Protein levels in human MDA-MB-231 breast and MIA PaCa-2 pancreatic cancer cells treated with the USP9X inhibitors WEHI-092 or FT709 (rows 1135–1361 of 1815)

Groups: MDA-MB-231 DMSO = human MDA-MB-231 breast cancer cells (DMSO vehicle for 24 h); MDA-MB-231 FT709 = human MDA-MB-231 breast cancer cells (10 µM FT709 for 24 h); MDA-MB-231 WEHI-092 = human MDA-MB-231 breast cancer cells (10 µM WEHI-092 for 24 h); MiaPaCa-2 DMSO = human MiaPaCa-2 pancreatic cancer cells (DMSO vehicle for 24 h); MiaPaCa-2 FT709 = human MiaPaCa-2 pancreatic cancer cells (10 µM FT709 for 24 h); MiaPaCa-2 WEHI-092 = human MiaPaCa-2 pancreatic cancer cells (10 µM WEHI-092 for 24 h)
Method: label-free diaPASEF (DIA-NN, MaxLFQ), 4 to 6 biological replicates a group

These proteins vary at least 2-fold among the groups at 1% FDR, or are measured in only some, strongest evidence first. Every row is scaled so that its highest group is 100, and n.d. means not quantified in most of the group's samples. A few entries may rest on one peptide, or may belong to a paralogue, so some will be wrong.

symbol	accession	description	MDA-MB-231 DMSO	MDA-MB-231 FT709	MDA-MB-231 WEHI-092	MiaPaCa-2 DMSO	MiaPaCa-2 FT709	MiaPaCa-2 WEHI-092
TYW1	Q9NV66	S-adenosyl-L-methionine-dependent tRNA 4-demethylwyosine synthase TYW1	45	50	54	95	96	100
HYI	Q5T013	Putative hydroxypyruvate isomerase	100	88	81	50	52	50
FKBP8	Q14318	Peptidyl-prolyl cis-trans isomerase FKBP8	94	96	100	54	50	52
RABGGTB	P53611	Geranylgeranyl transferase type-2 subunit beta	100	95	91	65	52	47
CAMLG	P49069	Guided entry of tail-anchored proteins factor CAMLG	39	39	46	84	75	100
MRGBP	Q9NV56	MRG/MORF4L-binding protein	99	100	91	43	47	46
CTSL	P07711	Procathepsin L	51	42	42	73	85	100
RNASEH1	O60930	Ribonuclease H1	34	n.d.	50	86	100	97
PDZD11	Q5EBL8	PDZ domain-containing protein 11	100	76	81	26	n.d.	n.d.
SLC37A3	Q8NCC5	Sugar phosphate exchanger 3	31	24	36	78	100	93
CDK2	P24941	Cyclin-dependent kinase 2	87	100	94	44	49	56
USP19	O94966	Ubiquitin carboxyl-terminal hydrolase 19	100	88	90	53	49	49
IRF2BPL	Q9H1B7	Probable E3 ubiquitin-protein ligase IRF2BPL	100	100	77	48	46	44
LGALS8	O00214	Galectin-8	100	87	95	55	50	54
DSP	P15924	Desmoplakin	100	75	84	60	41	56
TRIM26	Q12899	Tripartite motif-containing protein 26	100	72	80	51	38	43
MAPT	P10636	Microtubule-associated protein tau	23	n.d.	n.d.	93	76	100
PFDN2	Q9UHV9	Prefoldin subunit 2	89	100	93	50	50	46
NEXN	Q0ZGT2	Nexilin	99	100	100	15	n.d.	n.d.
DOP1B	Q9Y3R5	Protein DOP1B	57	53	49	100	96	91
CCNA2	P20248	Cyclin-A2	100	96	96	28	n.d.	n.d.
MICA	Q29983	MHC class I polypeptide-related sequence A	68	66	100	36	37	48
TAOK1/TAOK3	Q7L7X3	Serine/threonine-protein kinase TAO1	93	94	100	54	49	44
GGT1	P19440	Glutathione hydrolase 1 proenzyme	45	39	44	90	90	100
SIRT6	Q8N6T7	NAD-dependent protein deacylase sirtuin-6	51	48	51	100	98	89
LRRC8D	Q7L1W4	Volume-regulated anion channel subunit LRRC8D	44	54	51	83	99	100
C1orf52	Q8N6N3	UPF0690 protein C1orf52	77	75	100	33	32	46
RCAN1	P53805	Calcipressin-1	42	57	44	77	95	100
AP1S2/AP1S1/AP1S3	P56377	AP-1 complex subunit sigma-2	42	50	43	80	100	99
RPE	Q96AT9	Ribulose-phosphate 3-epimerase	47	48	45	93	100	84
PHYH	O14832	Phytanoyl-CoA dioxygenase, peroxisomal	49	47	32	100	93	81
ADD3	Q9UEY8	Gamma-adducin	100	89	78	26	n.d.	n.d.
LLGL1	Q15334	Lethal(2) giant larvae protein homolog 1	100	98	89	55	42	48
CCNL2	Q96S94	Cyclin-L2	90	86	100	28	55	39
ALG11	Q2TAA5	GDP-Man:Man(3)GlcNAc(2)-PP-Dol alpha-1,2-mannosyltransferase	43	53	51	84	89	100
RPS19BP1	Q86WX3	Active regulator of SIRT1	49	52	47	92	94	100
PEF1	Q9UBV8	Peflin	100	85	76	63	53	46
NXN	Q6DKJ4	Nucleoredoxin	100	94	96	54	50	50
CYRIB	Q9NUQ9	CYFIP-related Rac1 interactor B	100	97	87	61	57	50
FMNL1/FMNL2	O95466	Formin-like protein 1	42	52	39	73	83	100
TDP2	O95551	Tyrosyl-DNA phosphodiesterase 2	91	100	99	43	56	51
TOMM20	Q15388	Mitochondrial import receptor subunit TOM20 homolog	48	59	58	85	96	100
CACHD1	Q5VU97	VWFA and cache domain-containing protein 1	33	53	46	84	100	93
BUD23	O43709	18S rRNA (guanine-N(7))-methyltransferase	54	48	51	91	94	100
DLGAP4	Q9Y2H0	Disks large-associated protein 4	100	94	97	50	47	45
COX7A2	P14406	Cytochrome c oxidase subunit 7A2, mitochondrial	100	94	86	56	47	42
DCAF16	Q9NXF7	DDB1- and CUL4-associated factor 16	90	100	88	35	49	38
AGTPBP1	Q9UPW5	Cytosolic carboxypeptidase 1	99	83	100	46	39	40
NCAPD3	P42695	Condensin-2 complex subunit D3	89	100	91	41	40	36
MAGOHB	Q96A72	Protein mago nashi homolog 2	46	53	53	98	97	100
RPS6KA5/RPS6KA4	O75582	Ribosomal protein S6 kinase alpha-5	91	100	77	46	42	39
CSNK1D/CSNK1E	P48730	Casein kinase I isoform delta	100	92	94	55	48	49
MTG1	Q9BT17	Mitochondrial ribosome-associated GTPase 1	56	60	47	94	97	100
LZTFL1	Q9NQ48	Leucine zipper transcription factor-like protein 1	83	80	100	58	56	50
KDM2A	Q9Y2K7	Lysine-specific demethylase 2A	98	82	100	49	53	56
GLTP	Q9NZD2	Glycolipid transfer protein	92	99	100	50	60	56
CDC20	Q12834	Cell division cycle protein 20 homolog	92	85	100	19	n.d.	31
RP2	O75695	Protein XRP2	49	48	54	81	87	100
PALS1	Q8N3R9	Protein PALS1	100	94	91	54	59	41
TOR4A	Q9NXH8	Torsin-4A	100	98	48	78	82	53
MTFMT	Q96DP5	Methionyl-tRNA formyltransferase, mitochondrial	35	45	52	100	91	94
PARD6B	Q9BYG5	Partitioning defective 6 homolog beta	93	100	90	33	36	41
GINS4	Q9BRT9	DNA replication complex GINS protein SLD5	100	90	86	42	45	41
MFN1	Q8IWA4	Mitofusin-1	57	48	63	96	87	100
FMC1	Q96HJ9	Protein FMC1 homolog	53	51	43	96	100	98
FCGRT	P55899	IgG receptor FcRn large subunit p51	89	100	69	38	33	n.d.
NMI	Q13287	N-myc-interactor	98	100	74	55	57	48
TOP3A	Q13472	DNA topoisomerase 3-alpha	100	99	98	51	43	54
TMEM68	Q96MH6	DGAT1/2-independent enzyme synthesizing storage lipids	38	46	36	96	100	85
UBE2A	P49459	Ubiquitin-conjugating enzyme E2 A	93	83	100	41	42	44
CTTNBP2NL	Q9P2B4	CTTNBP2 N-terminal-like protein	92	95	100	50	54	56
ZBTB21	Q9ULJ3	Zinc finger and BTB domain-containing protein 21	40	52	41	86	100	95
RPGR	Q92834	X-linked retinitis pigmentosa GTPase regulator	36	46	n.d.	94	100	n.d.
GEMIN8	Q9NWZ8	Gem-associated protein 8	34	32	n.d.	100	83	76
METTL1	Q9UBP6	tRNA (guanine-N(7)-)-methyltransferase	51	53	49	100	92	87
ZWILCH	Q9H900	Protein zwilch homolog	96	96	100	47	51	47
GALNT10	Q86SR1	Polypeptide N-acetylgalactosaminyltransferase 10	100	96	71	30	n.d.	n.d.
EIF1B/EIF1	O60739	Eukaryotic translation initiation factor 1b	100	70	68	63	53	43
CCNB2	O95067	G2/mitotic-specific cyclin-B2	100	91	97	37	n.d.	n.d.
UBXN6	Q9BZV1	UBX domain-containing protein 6	50	37	31	100	58	48
SLC39A10	Q9ULF5	Zinc transporter ZIP10	55	52	47	78	100	85
DKK1	O94907	Dickkopf-related protein 1	74	77	100	35	28	25
AP5Z1	O43299	AP-5 complex subunit zeta-1	38	45	45	100	89	100
CDCA5	Q96FF9	Sororin	100	96	99	n.d.	n.d.	28
SLC35F6	Q8N357	Solute carrier family 35 member F6	43	36	44	100	92	95
H1-2	P16403	Histone H1.2	79	100	92	35	47	72
NDC80	O14777	Kinetochore protein NDC80 homolog	100	78	72	28	32	24
CORO2A	Q92828	Coronin-2A	100	98	97	32	41	31
STK39	Q9UEW8	STE20/SPS1-related proline-alanine-rich protein kinase	100	87	89	45	47	47
SMAD3/SMAD2/SMAD5	P84022	Mothers against decapentaplegic homolog 3	100	79	67	62	36	35
TSC22D1	Q15714	TSC22 domain family protein 1	52	52	43	100	89	75
TGS1	Q96RS0	Trimethylguanosine synthase	46	52	47	100	96	96
MED20	Q9H944	Mediator of RNA polymerase II transcription subunit 20	100	94	92	57	50	46
PECR	Q9BY49	Peroxisomal trans-2-enoyl-CoA reductase	32	36	48	100	92	94
AVL9	Q8NBF6	Late secretory pathway protein AVL9 homolog	59	64	49	100	92	80
TRABD	Q9H4I3	TraB domain-containing protein	48	49	54	100	97	99
PROSER2	Q86WR7	Proline and serine-rich protein 2	99	100	93	33	35	33
MLKL	Q8NB16	Mixed lineage kinase domain-like protein	100	89	67	63	43	43
PEX1	O43933	Peroxisomal ATPase PEX1	46	49	53	99	100	97
VPS37B	Q9H9H4	Vacuolar protein sorting-associated protein 37B	100	90	78	39	22	n.d.
R3HDM4	Q96D70	R3H domain-containing protein 4	39	48	41	97	89	100
ALAD	P13716	Delta-aminolevulinic acid dehydratase	95	84	100	50	46	42
PHF20	Q9BVI0	PHD finger protein 20	34	51	37	87	93	100
B4GALT1	P15291	Beta-1,4-galactosyltransferase 1	89	100	99	39	44	40
IMPACT	Q9P2X3	Protein IMPACT	53	51	43	100	90	84
NOS1AP	O75052	Carboxyl-terminal PDZ ligand of neuronal nitric oxide synthase protein	36	47	43	89	87	100
NUDT2	P50583	Bis(5'-nucleosyl)-tetraphosphatase [asymmetrical]	95	100	92	47	38	50
PPP1R12C	Q9BZL4	Protein phosphatase 1 regulatory subunit 12C	93	100	88	49	32	36
TAF9/TAF9B	Q16594	Transcription initiation factor TFIID subunit 9	49	64	58	97	100	98
PRKCD	Q05655	Protein kinase C delta type	88	89	100	53	49	68
SELENOS	Q9BQE4	Selenoprotein S	29	39	36	100	78	100
ADO	Q96SZ5	2-aminoethanethiol dioxygenase	100	88	91	61	43	51
POGLUT1	Q8NBL1	Protein O-glucosyltransferase 1	99	100	94	54	64	48
AHR	P35869	Aryl hydrocarbon receptor	50	48	100	n.d.	n.d.	n.d.
EREG	O14944	Proepiregulin	n.d.	n.d.	n.d.	56	98	100
MAPK13/MAPK8/MAPK9/…	O15264	Mitogen-activated protein kinase 13	96	n.d.	100	50	47	53
CCNYL1	Q8N7R7	Cyclin-Y-like protein 1	38	41	43	87	100	82
YIF1B	Q5BJH7	Protein YIF1B	83	80	100	51	48	62
CHEK2	O96017	Serine/threonine-protein kinase Chk2	31	n.d.	n.d.	93	93	100
KIF15	Q9NS87	Kinesin-like protein KIF15	100	95	89	48	43	51
CENPU	Q71F23	Centromere protein U	89	93	100	39	63	30
POC1A	Q8NBT0	POC1 centriolar protein homolog A	94	91	100	29	n.d.	77
SP2	Q02086	Transcription factor Sp2	100	96	89	23	30	n.d.
THBS3	P49746	Thrombospondin-3	n.d.	n.d.	n.d.	37	53	100
SYDE1	Q6ZW31	Rho GTPase-activating protein SYDE1	100	50	51	33	n.d.	24
RNASEH2C	Q8TDP1	Ribonuclease H2 subunit C	100	92	79	62	53	41
ADGB	Q8N7X0	Androglobin	48	64	57	89	100	94
CHAF1B	Q13112	Chromatin assembly factor 1 subunit B	93	100	92	51	49	52
IFT25	Q9Y547	Intraflagellar transport protein 25 homolog	86	95	100	45	44	51
COMTD1	Q86VU5	Catechol O-methyltransferase domain-containing protein 1	31	41	44	93	83	100
HOXB9	P17482	Homeobox protein Hox-B9	n.d.	29	24	81	81	100
CHIC2	Q9UKJ5	Cysteine-rich hydrophobic domain-containing protein 2	73	84	100	38	52	66
BBX	Q8WY36	HMG box transcription factor BBX	79	83	100	34	34	48
DDX52	Q9Y2R4	Probable ATP-dependent RNA helicase DDX52	49	51	56	89	97	100
NDUFAF5	Q5TEU4	Arginine-hydroxylase NDUFAF5, mitochondrial	46	61	58	78	96	100
PSRC1	Q6PGN9	Proline/serine-rich coiled-coil protein 1	100	76	74	33	n.d.	n.d.
IBA57	Q5T440	Iron-sulfur cluster assembly factor IBA57, mitochondrial	57	56	46	82	97	100
PTCD1	O75127	Pentatricopeptide repeat-containing protein 1, mitochondrial	36	43	43	96	96	100
SDC4	P31431	Syndecan-4	100	97	74	60	68	46
TIMP2	P16035	Metalloproteinase inhibitor 2	100	81	80	47	41	44
LAMTOR4	Q0VGL1	Ragulator complex protein LAMTOR4	42	43	47	81	92	100
RIPOR1	Q6ZS17	Rho family-interacting cell polarization regulator 1	100	92	86	71	48	58
RB1CC1	Q8TDY2	RB1-inducible coiled-coil protein 1	44	46	51	91	82	100
CDYL	Q9Y232	Chromodomain Y-like protein	100	95	87	43	47	49
DAB2IP/RASAL2	Q5VWQ8	Disabled homolog 2-interacting protein	91	93	100	40	32	n.d.
RMI1	Q9H9A7	RecQ-mediated genome instability protein 1	100	98	86	28	26	n.d.
BUB1B	O60566	Mitotic checkpoint serine/threonine-protein kinase BUB1 beta	100	80	81	49	40	n.d.
CERS5	Q8N5B7	Ceramide synthase 5	32	42	44	68	83	100
PRSS23	O95084	Serine protease 23	88	100	86	n.d.	28	n.d.
COX6B1	P14854	Cytochrome c oxidase subunit 6B1	100	92	94	52	50	42
FAS	P25445	Tumor necrosis factor receptor superfamily member 6	41	44	44	80	89	100
UBTD1	Q9HAC8	Ubiquitin domain-containing protein 1	100	79	95	47	49	45
ADAM15	Q13444	Disintegrin and metalloproteinase domain-containing protein 15	82	77	100	41	46	52
TRMT11	Q7Z4G4	tRNA (guanine(10)-N(2))-methyltransferase TRMT11	48	55	46	100	98	94
NCAPH2	Q6IBW4	Condensin-2 complex subunit H2	93	100	88	56	26	n.d.
CRTC1	Q6UUV9	CREB-regulated transcription coactivator 1	100	93	63	53	43	n.d.
FADS1	O60427	Acyl-CoA (8-3)-desaturase	85	100	69	46	50	41
CZIB	Q9NWV4	CXXC motif containing zinc binding protein	100	99	78	65	62	49
CUTA	O60888	Protein CutA	100	81	66	54	47	40
HMGN1	P05114	Non-histone chromosomal protein HMG-14	54	48	56	96	100	96
CDK4	P11802	Cyclin-dependent kinase 4	93	92	100	57	44	54
OASL	Q15646	2'-5'-oligoadenylate synthase-like protein	54	29	34	91	100	99
CROCC	Q5TZA2	Rootletin	46	39	54	100	79	87
CES2	O00748	Cocaine esterase	25	n.d.	46	100	100	100
ZMYND11	Q15326	Zinc finger MYND domain-containing protein 11	84	100	90	41	50	55
RNF214	Q8ND24	RING finger protein 214	100	89	81	62	53	49
ARHGEF28	Q8N1W1	Rho guanine nucleotide exchange factor 28	100	79	82	47	55	58
ACSF3	Q4G176	Malonate--CoA ligase ACSF3, mitochondrial	37	42	39	100	97	98
GPRIN1	Q7Z2K8	G protein-regulated inducer of neurite outgrowth 1	45	42	42	87	82	100
PRXL2C	Q7RTV5	Peroxiredoxin-like 2C	100	78	81	17	60	n.d.
CFAP298	P57076	Cilia- and flagella-associated protein 298	53	49	56	100	78	94
PPT2	Q9UMR5	Lysosomal thioesterase PPT2	100	81	82	39	32	26
PRKACG	P22612	cAMP-dependent protein kinase catalytic subunit gamma	100	85	94	36	42	60
CYB5R4	Q7L1T6	Cytochrome b5 reductase 4	100	92	100	63	50	46
PPP6R2	O75170	Serine/threonine-protein phosphatase 6 regulatory subunit 2	38	46	43	100	80	90
NDFIP1	Q9BT67	NEDD4 family-interacting protein 1	52	47	46	84	100	87
FKBP10	Q96AY3	Peptidyl-prolyl cis-trans isomerase FKBP10	23	23	n.d.	100	90	81
DRAM2	Q6UX65	DNA damage-regulated autophagy modulator protein 2	40	33	43	96	100	94
TAF1A	Q15573	TATA box-binding protein-associated factor RNA polymerase I subunit A	49	42	47	71	99	100
RBM26/RBM27	Q5T8P6	RNA-binding protein 26	49	57	54	84	85	100
USP17L3/USP17L5/USP17L15/…	A6NCW0	Ubiquitin carboxyl-terminal hydrolase 17-like protein 3	40	49	35	100	99	n.d.
TOP3B/TOP3A	O95985	DNA topoisomerase 3-beta-1	89	100	81	71	51	36
JPT2	Q9H910	Jupiter microtubule associated homolog 2	88	100	67	39	43	46
RAVER2	Q9HCJ3	Ribonucleoprotein PTB-binding 2	35	44	n.d.	98	98	100
TMEM165	Q9HC07	Putative divalent cation/proton antiporter TMEM165	91	87	100	52	50	50
MAX	P61244	Protein max	78	72	100	53	45	56
TLCD4	Q96MV1	TLC domain-containing protein 4	73	77	100	50	45	n.d.
TANC2	Q9HCD6	Protein TANC2	52	50	45	30	60	100
VPS28	Q9UK41	Vacuolar protein sorting-associated protein 28 homolog	100	97	89	49	48	55
ZDHHC3	Q9NYG2	Palmitoyltransferase ZDHHC3	90	74	100	44	59	54
HIRIP3	Q9BW71	HIRA-interacting protein 3	86	100	76	33	64	n.d.
AKAP12	Q02952	A-kinase anchor protein 12	89	100	95	32	35	n.d.
LPIN1	Q14693	Phosphatidate phosphatase LPIN1	57	48	43	100	86	73
TLN2	Q9Y4G6	Talin-2	100	94	86	34	38	46
TMBIM6	P55061	Bax inhibitor 1	52	52	46	83	100	78
C1orf198	Q9H425	Uncharacterized protein C1orf198	100	76	92	66	43	37
SLC66A2	Q8N2U9	Solute carrier family 66 member 2	39	34	37	94	93	100
LZIC	Q8WZA0	Protein LZIC	100	95	88	57	50	49
SEZ6L2	Q6UXD5	Seizure 6-like protein 2	43	60	58	100	94	99
PDSS2	Q86YH6	All trans-polyprenyl-diphosphate synthase PDSS2	58	47	54	99	95	100
SFXN2	Q96NB2	Sideroflexin-2	94	100	95	49	46	45
PHC2	Q8IXK0	Polyhomeotic-like protein 2	100	99	88	47	51	48
ABCC5	O15440	ATP-binding cassette sub-family C member 5	47	47	50	84	95	100
FECH	P22830	Ferrochelatase, mitochondrial	43	46	45	99	99	100
NAT1	P18440	Arylamine N-acetyltransferase 1	84	92	100	58	42	48
ATG13	O75143	Autophagy-related protein 13	51	50	47	100	84	80
LETMD1	Q6P1Q0	LETM1 domain-containing protein 1	48	42	42	100	91	95
BANF1	O75531	Barrier-to-autointegration factor	100	89	89	49	55	50
RIOK3	O14730	Serine/threonine-protein kinase RIO3	43	39	42	80	83	100
ZNG1F/ZNG1C/ZNG1E/…	Q4V339	Zinc-regulated GTPase metalloprotein activator 1F	45	47	41	100	92	89
LSM14B	Q9BX40	Protein LSM14 homolog B	97	100	88	59	48	48
NAF1	Q96HR8	H/ACA ribonucleoprotein complex non-core subunit NAF1	91	95	100	63	44	38
CDC42EP3	Q9UKI2	Cdc42 effector protein 3	100	74	56	55	36	n.d.
MON1B	Q7L1V2	Vacuolar fusion protein MON1 homolog B	57	56	48	90	100	100
UNC119B/UNC119	A6NIH7	Protein unc-119 homolog B	58	55	41	100	80	74
NUBPL	Q8TB37	Iron-sulfur cluster transfer protein NUBPL	46	51	44	94	91	100
PRXL2B	Q8TBF2	Prostamide/prostaglandin F synthase	100	82	84	53	44	64
SMYD2	Q9NRG4	N-lysine methyltransferase SMYD2	95	100	80	43	44	n.d.
PFKM/PFKL/PFKP	P08237	ATP-dependent 6-phosphofructokinase, muscle type	48	54	62	73	85	100
ELP4	Q96EB1	Elongator complex protein 4	100	96	86	62	59	50
FIGNL1	Q6PIW4	Fidgetin-like protein 1	95	98	100	33	n.d.	n.d.
MARK3/MARK2/MARK1	P27448	MAP/microtubule affinity-regulating kinase 3	100	84	85	67	42	48
PFN3	P60673	Profilin-3	100	96	85	70	42	45
NCOR2	Q9Y618	Nuclear receptor corepressor 2	100	92	90	53	40	39
TMUB2	Q71RG4	Transmembrane and ubiquitin-like domain-containing protein 2	78	68	100	37	42	45
MGRN1	O60291	E3 ubiquitin-protein ligase MGRN1	43	52	45	80	100	98
PLCG2	P16885	1-phosphatidylinositol 4,5-bisphosphate phosphodiesterase gamma-2	21	75	59	100	98	93